**Arabidopsis thaliana leaf epidermis proteome at 4 and 24 h after mock or Fusarium graminearum inoculation**

Leaves of Arabidopsis were inoculated with the fungus Fusarium graminearum or mock-treated, and the epidermis was collected 4 h and 24 h later for protein profiling. F. graminearum causes head blight of wheat and barley and can also infect Arabidopsis. The epidermis is the first cell layer a fungus meets on a leaf. Including mock samples at each time point lets effects of infection be separated from changes due to time or handling.

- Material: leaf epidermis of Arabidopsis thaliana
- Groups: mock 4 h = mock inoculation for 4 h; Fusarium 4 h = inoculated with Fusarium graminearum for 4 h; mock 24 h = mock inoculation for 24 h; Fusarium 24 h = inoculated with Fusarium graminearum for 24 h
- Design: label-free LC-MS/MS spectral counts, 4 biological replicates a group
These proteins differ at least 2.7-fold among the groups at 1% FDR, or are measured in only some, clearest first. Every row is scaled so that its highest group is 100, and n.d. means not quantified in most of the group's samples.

| Gene | Protein name | mock 4 h | Fusarium 4 h | mock 24 h | Fusarium 24 h |
| --- | --- | --- | --- | --- | --- |
| F3H | Naringenin,2-oxoglutarate 3-dioxygenase | 17 | 4 | 100 | 84 |
| UGT78D2 | Flavonol 3-O-glucosyltransferase | 9 | 7 | 100 | 61 |
| ABC1K1 | Protein ACTIVITY OF BC1 COMPLEX KINASE 1, chloroplastic | 27 | 10 | 100 | 37 |
| PAO | Pheophorbide a oxygenase, chloroplastic | 14 | 18 | 67 | 100 |
| LTP4 | Non-specific lipid-transfer protein 4 | 31 | 8 | 83 | 100 |
| CHI3 | Probable chalcone--flavanone isomerase 3 | 24 | 10 | 100 | 91 |
| AKR4C9 | NADPH-dependent aldo-keto reductase, chloroplastic | 14 | 10 | 100 | 93 |
| At1g66100 | Probable thionin-2.4 | 100 | 91 | 22 | 14 |
| PAL2 | Phenylalanine ammonia-lyase 2 | 16 | 15 | 100 | 69 |
| LKR/SDH | Alpha-aminoadipic semialdehyde synthase | 10 | 21 | 100 | 90 |
| CHLH | Magnesium-chelatase subunit ChlH, chloroplastic | 91 | 100 | 12 | 32 |
| APL3 | Glucose-1-phosphate adenylyltransferase large subunit 3, chloroplastic | 25 | 13 | 100 | 71 |
| LTI65 | Low-temperature-induced 65 kDa protein | 30 | 19 | 90 | 100 |
| SSL9 | Protein STRICTOSIDINE SYNTHASE-LIKE 9 | 35 | 15 | 100 | 97 |
| LTP3 | Non-specific lipid-transfer protein 3 | 50 | 17 | 82 | 100 |
| FUM2 | Fumarate hydratase 2 | 26 | 19 | 100 | 26 |
| UGT78D1 | Flavonol-3-O-rhamnosyltransferase | 77 | 100 | 15 | 21 |
| GSL-OH | Probable 2-oxoacid dependent dioxygenase | 21 | 30 | 82 | 100 |
| PHOT1 | Phototropin-1 | 81 | 100 | 29 | 38 |
| MLP423 | MLP-like protein 423 | 81 | 100 | 34 | 40 |
| AER | NADPH-dependent oxidoreductase 2-alkenal reductase | 23 | 30 | 77 | 100 |
| NIR1 | Ferredoxin--nitrite reductase, chloroplastic | 34 | 36 | 73 | 100 |
| PRP39-1 | Pre-mRNA-processing factor 39-1 | 100 | 55 | 79 | 30 |
| KAT5 | 3-ketoacyl-CoA thiolase 5, peroxisomal | 40 | 32 | 100 | 56 |
| PAP2 | Probable inactive purple acid phosphatase 2 | 36 | 35 | 59 | 100 |
| CHI1 | Chalcone--flavanone isomerase 1 | 34 | 37 | 95 | 100 |
| HSP70-4 | Heat shock 70 kDa protein 4 | 40 | 32 | 64 | 100 |
| APXT | L-ascorbate peroxidase T, chloroplastic | 34 | 37 | 72 | 100 |
| ACCT2 | Acetyl-CoA acetyltransferase 2 | 100 | 85 | 39 | 36 |
| PORB | Protochlorophyllide reductase B, chloroplastic | 100 | 95 | 36 | 35 |
| At5g64250 | Aldolase-type TIM barrel family protein | 38 | 37 | 73 | 100 |

Most of the varying proteins differ between the two time points in both mock and inoculated leaves, rather than between treatments. Most flavonoid pathway enzymes (PAL2, CHI3, F3H, UGT78D2) are higher at 24 h, though UGT78D1 is higher at 4 h. Chlorophyll biosynthesis proteins (CHLH, PORB) and a thionin are also higher at 4 h, which fits time-of-day or handling effects. Chloroplast proteins are present, probably from guard cells or from mesophyll carried over during epidermis isolation.